## Detergent-soluble and insoluble protein fractions of human embryonic stem cells and trophoblast stem cells (1 to 259 of 2079)

Human H9 embryonic stem cells and CT27 trophoblast stem cells, a placental progenitor line, were lysed in a mild NP-40 buffer, homogenized, freeze-thawed and centrifuged. This split each lysate into a detergent-soluble supernatant and an insoluble pellet enriched in chromatin. The work aimed to find where the candidate membrane-bound transcriptional regulator PREB (SEC12) sits in these cells. The two lines were grown on different matrices and in different media; the trophoblast medium contains EGF, a GSK3 inhibitor, a TGF-beta receptor inhibitor and valproic acid, so cell-type differences also reflect culture conditions.

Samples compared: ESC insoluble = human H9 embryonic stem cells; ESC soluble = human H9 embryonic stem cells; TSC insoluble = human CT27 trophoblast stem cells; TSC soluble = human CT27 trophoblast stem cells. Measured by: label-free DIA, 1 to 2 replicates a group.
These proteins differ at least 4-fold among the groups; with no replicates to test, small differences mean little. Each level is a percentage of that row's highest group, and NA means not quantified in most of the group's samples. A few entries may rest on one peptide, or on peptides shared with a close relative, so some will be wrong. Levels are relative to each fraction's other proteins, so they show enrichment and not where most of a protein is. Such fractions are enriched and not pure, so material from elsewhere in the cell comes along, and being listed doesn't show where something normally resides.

H2BC14: ESC insoluble = 68, ESC soluble = <1, TSC insoluble = 100, TSC soluble = <1; H4C1: ESC insoluble = 60, ESC soluble = 2, TSC insoluble = 100, TSC soluble = <1; H2AX: ESC insoluble = 60, ESC soluble = <1, TSC insoluble = 100, TSC soluble = 2; ACTB: ESC insoluble = 44, ESC soluble = 21, TSC insoluble = 100, TSC soluble = 39; KRT8: ESC insoluble = 3, ESC soluble = 2, TSC insoluble = 100, TSC soluble = 21; HNRNPA1: ESC insoluble = 72, ESC soluble = 13, TSC insoluble = 100, TSC soluble = 11; H3-7: ESC insoluble = 52, ESC soluble = <1, TSC insoluble = 100, TSC soluble = <1; H1-4: ESC insoluble = 54, ESC soluble = 5, TSC insoluble = 100, TSC soluble = 10; KRT19: ESC insoluble = 3, ESC soluble = 1, TSC insoluble = 100, TSC soluble = 13; H1-5: ESC insoluble = 78, ESC soluble = 5, TSC insoluble = 100, TSC soluble = 11; HNRNPC: ESC insoluble = 79, ESC soluble = 15, TSC insoluble = 100, TSC soluble = 13; RPS27A: ESC insoluble = 24, ESC soluble = 19, TSC insoluble = 100, TSC soluble = 19; KRT18: ESC insoluble = 3, ESC soluble = 4, TSC insoluble = 100, TSC soluble = 20; GAPDH: ESC insoluble = 26, ESC soluble = 100, TSC insoluble = 7, TSC soluble = 29; H2AC4/H2AC25/H2AC6: ESC insoluble = 72, ESC soluble = <1, TSC insoluble = 100, TSC soluble = 1; SRSF3: ESC insoluble = 69, ESC soluble = 8, TSC insoluble = 100, TSC soluble = 10; KRT7: ESC insoluble = <1, ESC soluble = <1, TSC insoluble = 100, TSC soluble = 15; H2AC11/H2AC7/H2AC20/…: ESC insoluble = 56, ESC soluble = <1, TSC insoluble = 100, TSC soluble = 1; HNRNPU: ESC insoluble = 100, ESC soluble = 18, TSC insoluble = 94, TSC soluble = 17; LGALS1: ESC insoluble = <1, ESC soluble = <1, TSC insoluble = 100, TSC soluble = 43; H2AZ1/H2AZ2: ESC insoluble = 72, ESC soluble = <1, TSC insoluble = 100, TSC soluble = <1; HNRNPA2B1: ESC insoluble = 77, ESC soluble = 16, TSC insoluble = 100, TSC soluble = 19; HSP90AA1: ESC insoluble = 29, ESC soluble = 100, TSC insoluble = 10, TSC soluble = 60; HSPA5: ESC insoluble = 20, ESC soluble = 33, TSC insoluble = 35, TSC soluble = 100.
H3C1/H3C15: ESC insoluble = 79, ESC soluble = <1, TSC insoluble = 100, TSC soluble = <1; ANXA2: ESC insoluble = <1, ESC soluble = 3, TSC insoluble = 29, TSC soluble = 100; FLNB: ESC insoluble = 10, ESC soluble = 5, TSC insoluble = 100, TSC soluble = 31; DNMT3B: ESC insoluble = 100, ESC soluble = <1, TSC insoluble = 7, TSC soluble = <1; PLEC: ESC insoluble = 6, ESC soluble = 1, TSC insoluble = 100, TSC soluble = 4; LMNA: ESC insoluble = 10, ESC soluble = <1, TSC insoluble = 100, TSC soluble = 9; PDIA3: ESC insoluble = 21, ESC soluble = 48, TSC insoluble = 34, TSC soluble = 100; RPL6: ESC insoluble = 100, ESC soluble = 36, TSC insoluble = 60, TSC soluble = 24; PDIA6: ESC insoluble = 7, ESC soluble = 22, TSC insoluble = 18, TSC soluble = 100; HSP90AB1: ESC insoluble = 48, ESC soluble = 100, TSC insoluble = 8, TSC soluble = 34; HSPE1: ESC insoluble = 19, ESC soluble = 72, TSC insoluble = 26, TSC soluble = 100; ATP5F1A: ESC insoluble = 24, ESC soluble = 39, TSC insoluble = 17, TSC soluble = 100; CBX3: ESC insoluble = 100, ESC soluble = 8, TSC insoluble = 93, TSC soluble = 13; ENO1: ESC insoluble = 17, ESC soluble = 100, TSC insoluble = 9, TSC soluble = 42; L1TD1: ESC insoluble = 100, ESC soluble = 15, TSC insoluble = 8, TSC soluble = 6; SRSF7: ESC insoluble = 84, ESC soluble = 16, TSC insoluble = 100, TSC soluble = 10; LDHB: ESC insoluble = 16, ESC soluble = 100, TSC insoluble = 6, TSC soluble = 24; HNRNPM: ESC insoluble = 95, ESC soluble = 21, TSC insoluble = 100, TSC soluble = 56; MYL6: ESC insoluble = 51, ESC soluble = 21, TSC insoluble = 100, TSC soluble = 37; CALM1/CALM2/CALM3: ESC insoluble = 17, ESC soluble = 25, TSC insoluble = 100, TSC soluble = 43; TPM1: ESC insoluble = 14, ESC soluble = 16, TSC insoluble = 100, TSC soluble = 21; DSP: ESC insoluble = 4, ESC soluble = <1, TSC insoluble = 100, TSC soluble = <1; H1-0: ESC insoluble = 13, ESC soluble = 1, TSC insoluble = 100, TSC soluble = 6; SLC2A3: ESC insoluble = 4, ESC soluble = 15, TSC insoluble = 17, TSC soluble = 100.
P4HB: ESC insoluble = 9, ESC soluble = 21, TSC insoluble = 21, TSC soluble = 100; PSIP1: ESC insoluble = 100, ESC soluble = 4, TSC insoluble = 24, TSC soluble = 3; RBMX: ESC insoluble = 68, ESC soluble = 6, TSC insoluble = 100, TSC soluble = 4; H2BC26: ESC insoluble = 81, ESC soluble = <1, TSC insoluble = 100, TSC soluble = NA; COX5A: ESC insoluble = 37, ESC soluble = 21, TSC insoluble = 100, TSC soluble = 34; HSP90B1: ESC insoluble = 28, ESC soluble = 79, TSC insoluble = 16, TSC soluble = 100; RPL24: ESC insoluble = 100, ESC soluble = 43, TSC insoluble = 73, TSC soluble = 20; MDH2: ESC insoluble = 10, ESC soluble = 51, TSC insoluble = 29, TSC soluble = 100; RCC1: ESC insoluble = 36, ESC soluble = 7, TSC insoluble = 100, TSC soluble = 9; TOMM20: ESC insoluble = 23, ESC soluble = 5, TSC insoluble = 100, TSC soluble = 6; SFPQ: ESC insoluble = 80, ESC soluble = 21, TSC insoluble = 100, TSC soluble = 31; XRCC5: ESC insoluble = 100, ESC soluble = 12, TSC insoluble = 54, TSC soluble = 15; CAPZA1: ESC insoluble = 45, ESC soluble = 16, TSC insoluble = 100, TSC soluble = 20; AHNAK: ESC insoluble = NA, ESC soluble = <1, TSC insoluble = 56, TSC soluble = 100; DHX9: ESC insoluble = 57, ESC soluble = 20, TSC insoluble = 100, TSC soluble = 23; MACROH2A1: ESC insoluble = 42, ESC soluble = NA, TSC insoluble = 100, TSC soluble = 2; S100A10: ESC insoluble = NA, ESC soluble = 1, TSC insoluble = 14, TSC soluble = 100; LMNB1: ESC insoluble = 77, ESC soluble = 6, TSC insoluble = 100, TSC soluble = 11; ALYREF: ESC insoluble = 42, ESC soluble = 17, TSC insoluble = 100, TSC soluble = 20; HMGA1: ESC insoluble = 100, ESC soluble = 5, TSC insoluble = 52, TSC soluble = 2; DDX21: ESC insoluble = 70, ESC soluble = 19, TSC insoluble = 100, TSC soluble = 35; PRDX1: ESC insoluble = 50, ESC soluble = 100, TSC insoluble = 21, TSC soluble = 36; MIF: ESC insoluble = 57, ESC soluble = 100, TSC insoluble = 17, TSC soluble = 31; PARP1: ESC insoluble = 100, ESC soluble = 8, TSC insoluble = 39, TSC soluble = 3.
PFN1: ESC insoluble = 54, ESC soluble = 100, TSC insoluble = 18, TSC soluble = 42; KHSRP: ESC insoluble = 89, ESC soluble = 16, TSC insoluble = 100, TSC soluble = 24; IGF2BP1: ESC insoluble = 100, ESC soluble = 36, TSC insoluble = 61, TSC soluble = 18; HNRNPR: ESC insoluble = 52, ESC soluble = 20, TSC insoluble = 100, TSC soluble = 33; MYH9: ESC insoluble = 29, ESC soluble = 13, TSC insoluble = 100, TSC soluble = 12; SLC3A2: ESC insoluble = 5, ESC soluble = 24, TSC insoluble = 24, TSC soluble = 100; HNRNPUL2: ESC insoluble = 45, ESC soluble = 8, TSC insoluble = 100, TSC soluble = 8; CORO1C: ESC insoluble = 19, ESC soluble = 4, TSC insoluble = 100, TSC soluble = 21; LIMA1: ESC insoluble = 11, ESC soluble = 2, TSC insoluble = 100, TSC soluble = 20; MATR3: ESC insoluble = 100, ESC soluble = 18, TSC insoluble = 100, TSC soluble = 16; KPNA2: ESC insoluble = 100, ESC soluble = 46, TSC insoluble = 29, TSC soluble = 23; RNPS1: ESC insoluble = 70, ESC soluble = 7, TSC insoluble = 100, TSC soluble = 6; CTSB: ESC insoluble = 1, ESC soluble = 4, TSC insoluble = 21, TSC soluble = 100; RPL35A: ESC insoluble = 100, ESC soluble = 33, TSC insoluble = 51, TSC soluble = 15; HNRNPDL: ESC insoluble = 57, ESC soluble = 22, TSC insoluble = 100, TSC soluble = 33; BANF1: ESC insoluble = 100, ESC soluble = 1, TSC insoluble = 78, TSC soluble = <1; GSTP1: ESC insoluble = 28, ESC soluble = 100, TSC insoluble = 6, TSC soluble = 24; JUP: ESC insoluble = 9, ESC soluble = 8, TSC insoluble = 100, TSC soluble = 29; C1QBP: ESC insoluble = 18, ESC soluble = 35, TSC insoluble = 27, TSC soluble = 100; SAP18: ESC insoluble = 76, ESC soluble = 7, TSC insoluble = 100, TSC soluble = 3; SLC25A5: ESC insoluble = 23, ESC soluble = 74, TSC insoluble = 46, TSC soluble = 100; DBN1: ESC insoluble = 100, ESC soluble = 18, TSC insoluble = 72, TSC soluble = 14; HMGA2: ESC insoluble = 100, ESC soluble = 1, TSC insoluble = 90, TSC soluble = <1; LIN28A: ESC insoluble = 100, ESC soluble = 54, TSC insoluble = 31, TSC soluble = 16.
WDR36: ESC insoluble = 71, ESC soluble = 5, TSC insoluble = 100, TSC soluble = 6; ILF3: ESC insoluble = 76, ESC soluble = 34, TSC insoluble = 100, TSC soluble = 25; EIF4A1: ESC insoluble = 50, ESC soluble = 100, TSC insoluble = 17, TSC soluble = 57; PGAM1: ESC insoluble = 45, ESC soluble = 100, TSC insoluble = 21, TSC soluble = 50; ACTN4: ESC insoluble = 29, ESC soluble = 25, TSC insoluble = 100, TSC soluble = 67; ALDOA: ESC insoluble = 27, ESC soluble = 100, TSC insoluble = 14, TSC soluble = 51; HNRNPAB: ESC insoluble = 74, ESC soluble = 24, TSC insoluble = 100, TSC soluble = 12; RAB1A: ESC insoluble = 13, ESC soluble = 21, TSC insoluble = 32, TSC soluble = 100; COX6B1: ESC insoluble = 35, ESC soluble = 13, TSC insoluble = 100, TSC soluble = 18; TOP2A: ESC insoluble = 100, ESC soluble = 1, TSC insoluble = 55, TSC soluble = 1; EZR: ESC insoluble = 14, ESC soluble = 41, TSC insoluble = 35, TSC soluble = 100; CANX: ESC insoluble = 24, ESC soluble = 64, TSC insoluble = 15, TSC soluble = 100; PRKCSH: ESC insoluble = 9, ESC soluble = 47, TSC insoluble = 20, TSC soluble = 100; BSG: ESC insoluble = 12, ESC soluble = 51, TSC insoluble = 28, TSC soluble = 100; DSG2: ESC insoluble = 9, ESC soluble = 7, TSC insoluble = 100, TSC soluble = 29; PTBP2: ESC insoluble = 95, ESC soluble = 21, TSC insoluble = 100, TSC soluble = 14; RPS3: ESC insoluble = 18, ESC soluble = 100, TSC insoluble = 12, TSC soluble = 51; TUFM: ESC insoluble = 15, ESC soluble = 47, TSC insoluble = 32, TSC soluble = 100; TPI1: ESC insoluble = 23, ESC soluble = 100, TSC insoluble = 9, TSC soluble = 33; PCBP2: ESC insoluble = 100, ESC soluble = 46, TSC insoluble = 59, TSC soluble = 15; HNRNPH3: ESC insoluble = 72, ESC soluble = 8, TSC insoluble = 100, TSC soluble = 14; TMOD3: ESC insoluble = 25, ESC soluble = 3, TSC insoluble = 100, TSC soluble = 9; ANXA1: ESC insoluble = <1, ESC soluble = <1, TSC insoluble = 34, TSC soluble = 100; CTNNA1: ESC insoluble = 14, ESC soluble = 14, TSC insoluble = 63, TSC soluble = 100.
FLNC: ESC insoluble = 4, ESC soluble = 2, TSC insoluble = 100, TSC soluble = 28; DDX17: ESC insoluble = 76, ESC soluble = 23, TSC insoluble = 100, TSC soluble = 30; SPTAN1: ESC insoluble = 27, ESC soluble = 15, TSC insoluble = 100, TSC soluble = 43; RBM3: ESC insoluble = 49, ESC soluble = 11, TSC insoluble = 100, TSC soluble = 16; CALR: ESC insoluble = 7, ESC soluble = 51, TSC insoluble = 24, TSC soluble = 100; MYL12B/MYL12A: ESC insoluble = 46, ESC soluble = 29, TSC insoluble = 100, TSC soluble = 23; DDX39B: ESC insoluble = 77, ESC soluble = 42, TSC insoluble = 100, TSC soluble = 23; NME1: ESC insoluble = 10, ESC soluble = 100, TSC insoluble = 7, TSC soluble = 42; PKP2: ESC insoluble = 3, ESC soluble = <1, TSC insoluble = 100, TSC soluble = 5; FBL: ESC insoluble = 91, ESC soluble = 11, TSC insoluble = 100, TSC soluble = 13; CALU: ESC insoluble = 11, ESC soluble = 21, TSC insoluble = 28, TSC soluble = 100; SNU13: ESC insoluble = 88, ESC soluble = 22, TSC insoluble = 100, TSC soluble = 30; LMNB2: ESC insoluble = 43, ESC soluble = 7, TSC insoluble = 100, TSC soluble = 15; SRSF1: ESC insoluble = 76, ESC soluble = 25, TSC insoluble = 100, TSC soluble = 39; GAR1: ESC insoluble = 78, ESC soluble = 6, TSC insoluble = 100, TSC soluble = 12; COX5B: ESC insoluble = 35, ESC soluble = 23, TSC insoluble = 100, TSC soluble = 54; SET: ESC insoluble = 19, ESC soluble = 100, TSC insoluble = 8, TSC soluble = 49; S100A6: ESC insoluble = NA, ESC soluble = NA, TSC insoluble = 7, TSC soluble = 100; ELAVL1: ESC insoluble = 66, ESC soluble = 20, TSC insoluble = 100, TSC soluble = 19; SAFB: ESC insoluble = 56, ESC soluble = 7, TSC insoluble = 100, TSC soluble = 8; TFAM: ESC insoluble = 85, ESC soluble = 2, TSC insoluble = 100, TSC soluble = 3; DNMT3A: ESC insoluble = 100, ESC soluble = 2, TSC insoluble = 14, TSC soluble = 1; ADAR: ESC insoluble = 97, ESC soluble = 12, TSC insoluble = 100, TSC soluble = 12; CDH1: ESC insoluble = 11, ESC soluble = 16, TSC insoluble = 56, TSC soluble = 100.
NOP56: ESC insoluble = 55, ESC soluble = 6, TSC insoluble = 100, TSC soluble = 14; SSR1: ESC insoluble = 3, ESC soluble = 14, TSC insoluble = 8, TSC soluble = 100; CS: ESC insoluble = 20, ESC soluble = 35, TSC insoluble = 31, TSC soluble = 100; CAPZB: ESC insoluble = 45, ESC soluble = 19, TSC insoluble = 100, TSC soluble = 27; DEK: ESC insoluble = 100, ESC soluble = 14, TSC insoluble = 58, TSC soluble = 21; SNRPE: ESC insoluble = 70, ESC soluble = 51, TSC insoluble = 100, TSC soluble = 17; CALD1: ESC insoluble = 33, ESC soluble = 11, TSC insoluble = 100, TSC soluble = 22; RTN4: ESC insoluble = 9, ESC soluble = 46, TSC insoluble = 17, TSC soluble = 100; TPM3: ESC insoluble = 20, ESC soluble = 48, TSC insoluble = 100, TSC soluble = 47; ATP1A1: ESC insoluble = 12, ESC soluble = 52, TSC insoluble = 19, TSC soluble = 100; SAFB2: ESC insoluble = 63, ESC soluble = 13, TSC insoluble = 100, TSC soluble = 14; SRSF6: ESC insoluble = 100, ESC soluble = 18, TSC insoluble = 97, TSC soluble = 18; GANAB: ESC insoluble = 42, ESC soluble = 59, TSC insoluble = 24, TSC soluble = 100; PNN: ESC insoluble = 86, ESC soluble = 5, TSC insoluble = 100, TSC soluble = 10; TMEM109: ESC insoluble = 10, ESC soluble = 13, TSC insoluble = 32, TSC soluble = 100; NOLC1: ESC insoluble = 100, ESC soluble = 21, TSC insoluble = 82, TSC soluble = 25; RPL14: ESC insoluble = 49, ESC soluble = 100, TSC insoluble = 28, TSC soluble = 21; NOP58: ESC insoluble = 81, ESC soluble = 8, TSC insoluble = 100, TSC soluble = 11; RBM14: ESC insoluble = 79, ESC soluble = 15, TSC insoluble = 100, TSC soluble = 14; ATP5PF: ESC insoluble = 11, ESC soluble = 40, TSC insoluble = 12, TSC soluble = 100; TOMM6: ESC insoluble = 22, ESC soluble = 12, TSC insoluble = 100, TSC soluble = 19; CBX5: ESC insoluble = 100, ESC soluble = 10, TSC insoluble = 16, TSC soluble = 6; PTGES3: ESC insoluble = 58, ESC soluble = 100, TSC insoluble = 13, TSC soluble = 39; FGF2: ESC insoluble = 100, ESC soluble = 13, TSC insoluble = NA, TSC soluble = NA.
PSAP: ESC insoluble = 14, ESC soluble = 61, TSC insoluble = 28, TSC soluble = 100; YWHAE: ESC insoluble = 5, ESC soluble = 100, TSC insoluble = 4, TSC soluble = 77; TRIM29: ESC insoluble = NA, ESC soluble = NA, TSC insoluble = 100, TSC soluble = 13; LAMC1: ESC insoluble = 100, ESC soluble = 3, TSC insoluble = 85, TSC soluble = 46; MDH1: ESC insoluble = 30, ESC soluble = 100, TSC insoluble = 12, TSC soluble = 29; FTSJ3: ESC insoluble = 68, ESC soluble = 9, TSC insoluble = 100, TSC soluble = 9; DPPA4: ESC insoluble = 100, ESC soluble = 9, TSC insoluble = <1, TSC soluble = NA; ATP5F1D: ESC insoluble = 6, ESC soluble = 48, TSC insoluble = 9, TSC soluble = 100; CHTOP: ESC insoluble = 63, ESC soluble = 9, TSC insoluble = 100, TSC soluble = 9; RCN1: ESC insoluble = 9, ESC soluble = 23, TSC insoluble = 30, TSC soluble = 100; SLC25A6: ESC insoluble = 25, ESC soluble = 48, TSC insoluble = 63, TSC soluble = 100; DAZAP1: ESC insoluble = 100, ESC soluble = 16, TSC insoluble = 86, TSC soluble = 16; PODXL: ESC insoluble = 2, ESC soluble = 60, TSC insoluble = 25, TSC soluble = 100; CROCC: ESC insoluble = 10, ESC soluble = 16, TSC insoluble = 26, TSC soluble = 100; PGK1: ESC insoluble = 36, ESC soluble = 100, TSC insoluble = 16, TSC soluble = 53; SPTBN1: ESC insoluble = 26, ESC soluble = 15, TSC insoluble = 100, TSC soluble = 40; MYH10: ESC insoluble = 100, ESC soluble = 24, TSC insoluble = 98, TSC soluble = 10; ZNF326: ESC insoluble = 74, ESC soluble = 7, TSC insoluble = 100, TSC soluble = 10; SRSF9: ESC insoluble = 62, ESC soluble = 15, TSC insoluble = 100, TSC soluble = 23; ITGB1: ESC insoluble = 14, ESC soluble = 17, TSC insoluble = 11, TSC soluble = 100; TOMM7: ESC insoluble = 28, ESC soluble = 10, TSC insoluble = 100, TSC soluble = 6; EPPK1: ESC insoluble = 5, ESC soluble = 6, TSC insoluble = 100, TSC soluble = 44; FASN: ESC insoluble = 44, ESC soluble = 100, TSC insoluble = 15, TSC soluble = 53; AHCY: ESC insoluble = 45, ESC soluble = 100, TSC insoluble = 12, TSC soluble = 38.
TOP1: ESC insoluble = 51, ESC soluble = 11, TSC insoluble = 100, TSC soluble = 16; DDX27: ESC insoluble = 72, ESC soluble = 6, TSC insoluble = 100, TSC soluble = 5; PDIA4: ESC insoluble = 21, ESC soluble = 55, TSC insoluble = 31, TSC soluble = 100; CFL1: ESC insoluble = 17, ESC soluble = 100, TSC insoluble = 11, TSC soluble = 68; NAP1L1: ESC insoluble = 51, ESC soluble = 100, TSC insoluble = 12, TSC soluble = 31; BCAP31: ESC insoluble = 15, ESC soluble = 43, TSC insoluble = 27, TSC soluble = 100; SUMO2: ESC insoluble = 39, ESC soluble = 100, TSC insoluble = 20, TSC soluble = 72; PHB1: ESC insoluble = 21, ESC soluble = 71, TSC insoluble = 22, TSC soluble = 100; NOP2: ESC insoluble = 92, ESC soluble = 13, TSC insoluble = 100, TSC soluble = 20; TRA2B: ESC insoluble = 74, ESC soluble = 13, TSC insoluble = 100, TSC soluble = 3; VIM: ESC insoluble = 100, ESC soluble = 26, TSC insoluble = 4, TSC soluble = NA; CKB: ESC insoluble = 33, ESC soluble = 100, TSC insoluble = 3, TSC soluble = 25; HMGB3: ESC insoluble = 100, ESC soluble = 28, TSC insoluble = 16, TSC soluble = 2; LDHA: ESC insoluble = 15, ESC soluble = 100, TSC insoluble = 14, TSC soluble = 69; PSPC1: ESC insoluble = 84, ESC soluble = 23, TSC insoluble = 100, TSC soluble = 31; SUPT16H: ESC insoluble = 100, ESC soluble = 6, TSC insoluble = 62, TSC soluble = 2; UCHL1: ESC insoluble = 26, ESC soluble = 100, TSC insoluble = NA, TSC soluble = 6; ENPEP: ESC insoluble = NA, ESC soluble = NA, TSC insoluble = 17, TSC soluble = 100; YWHAZ: ESC insoluble = 12, ESC soluble = 100, TSC insoluble = 12, TSC soluble = 100; EEF1B2: ESC insoluble = 21, ESC soluble = 100, TSC insoluble = 7, TSC soluble = 94; TKT: ESC insoluble = 36, ESC soluble = 100, TSC insoluble = 24, TSC soluble = 48; TAF15: ESC insoluble = 77, ESC soluble = 8, TSC insoluble = 100, TSC soluble = 7; PGRMC2: ESC insoluble = 17, ESC soluble = 39, TSC insoluble = 27, TSC soluble = 100; LGALS3: ESC insoluble = <1, ESC soluble = <1, TSC insoluble = 65, TSC soluble = 100.
HP1BP3: ESC insoluble = 36, ESC soluble = 5, TSC insoluble = 100, TSC soluble = 14; DKC1: ESC insoluble = 74, ESC soluble = 7, TSC insoluble = 100, TSC soluble = 11; CCT8: ESC insoluble = 52, ESC soluble = 100, TSC insoluble = 17, TSC soluble = 55; SLC2A1: ESC insoluble = 6, ESC soluble = 38, TSC insoluble = 34, TSC soluble = 100; ERLIN2: ESC insoluble = 24, ESC soluble = 21, TSC insoluble = 100, TSC soluble = 31; ACIN1: ESC insoluble = 68, ESC soluble = 5, TSC insoluble = 100, TSC soluble = 7; PAICS: ESC insoluble = 58, ESC soluble = 100, TSC insoluble = 11, TSC soluble = 27; NIFK: ESC insoluble = 74, ESC soluble = 4, TSC insoluble = 100, TSC soluble = 3; RPLP0: ESC insoluble = 16, ESC soluble = 100, TSC insoluble = 12, TSC soluble = 45; PKP3: ESC insoluble = 2, ESC soluble = NA, TSC insoluble = 100, TSC soluble = 19; TMSB4X: ESC insoluble = 18, ESC soluble = 100, TSC insoluble = 9, TSC soluble = 39; BOP1: ESC insoluble = 71, ESC soluble = 3, TSC insoluble = 100, TSC soluble = 4; COX6A1: ESC insoluble = 32, ESC soluble = NA, TSC insoluble = 100, TSC soluble = 9; FAM83H: ESC insoluble = 4, ESC soluble = <1, TSC insoluble = 100, TSC soluble = 3; CNN2: ESC insoluble = 41, ESC soluble = 100, TSC insoluble = 19, TSC soluble = 65; STMN1: ESC insoluble = 40, ESC soluble = 100, TSC insoluble = 14, TSC soluble = 38; FUBP3: ESC insoluble = 72, ESC soluble = 13, TSC insoluble = 100, TSC soluble = 11; CTNNB1: ESC insoluble = 19, ESC soluble = 15, TSC insoluble = 100, TSC soluble = 79; HSPA4: ESC insoluble = 34, ESC soluble = 100, TSC insoluble = 20, TSC soluble = 52; SRSF10: ESC insoluble = 70, ESC soluble = 14, TSC insoluble = 100, TSC soluble = 14; F11R: ESC insoluble = 3, ESC soluble = 14, TSC insoluble = 14, TSC soluble = 100; NOP16: ESC insoluble = 86, ESC soluble = 14, TSC insoluble = 100, TSC soluble = 14; MRPL12: ESC insoluble = 9, ESC soluble = 32, TSC insoluble = 12, TSC soluble = 100; DLAT: ESC insoluble = 19, ESC soluble = 35, TSC insoluble = 23, TSC soluble = 100.
ATP1B3: ESC insoluble = 9, ESC soluble = 37, TSC insoluble = 17, TSC soluble = 100; THRAP3: ESC insoluble = 100, ESC soluble = 20, TSC insoluble = 99, TSC soluble = 33; CGN: ESC insoluble = 32, ESC soluble = 3, TSC insoluble = 100, TSC soluble = 12; RPL7L1: ESC insoluble = 99, ESC soluble = 4, TSC insoluble = 100, TSC soluble = 3; TXNDC5: ESC insoluble = 10, ESC soluble = 42, TSC insoluble = 23, TSC soluble = 100; ATP6V0D1: ESC insoluble = 10, ESC soluble = 17, TSC insoluble = 100, TSC soluble = 18; RRS1: ESC insoluble = 93, ESC soluble = 10, TSC insoluble = 100, TSC soluble = 9; PRDX4: ESC insoluble = 9, ESC soluble = 37, TSC insoluble = 17, TSC soluble = 100; TUT4: ESC insoluble = 29, ESC soluble = 71, TSC insoluble = 13, TSC soluble = 100; MARCKSL1: ESC insoluble = 49, ESC soluble = 100, TSC insoluble = 10, TSC soluble = 19; EEF1G: ESC insoluble = 25, ESC soluble = 100, TSC insoluble = 15, TSC soluble = 50; VCP: ESC insoluble = 23, ESC soluble = 73, TSC insoluble = 23, TSC soluble = 100; CENPV: ESC insoluble = 100, ESC soluble = 7, TSC insoluble = 14, TSC soluble = 2; STIP1: ESC insoluble = 44, ESC soluble = 98, TSC insoluble = 17, TSC soluble = 100; RALY: ESC insoluble = 57, ESC soluble = 21, TSC insoluble = 100, TSC soluble = 17; GRPEL1: ESC insoluble = 13, ESC soluble = 29, TSC insoluble = 20, TSC soluble = 100; TRAP1: ESC insoluble = 17, ESC soluble = 76, TSC insoluble = 21, TSC soluble = 100; RBM25: ESC insoluble = 58, ESC soluble = 17, TSC insoluble = 100, TSC soluble = 25; UGP2: ESC insoluble = 11, ESC soluble = 100, TSC insoluble = 2, TSC soluble = 16.

Core histones sit almost entirely in the insoluble fractions of both lines, which shows the pellet captures chromatin. Keratins 7, 8, 18 and 19, typical of epithelial trophoblast, are high in the trophoblast stem cells and barely detected in the embryonic stem cells, while the de novo DNA methyltransferase DNMT3B, a pluripotency-associated enzyme, is highest in the embryonic stem cell pellet. The pellet is a crude fraction that also collects cytoskeletal and nuclear-envelope proteins such as plectin and lamin A/C. The replicates are technical repeats of each fraction, not independent cultures, so they do not capture biological variation.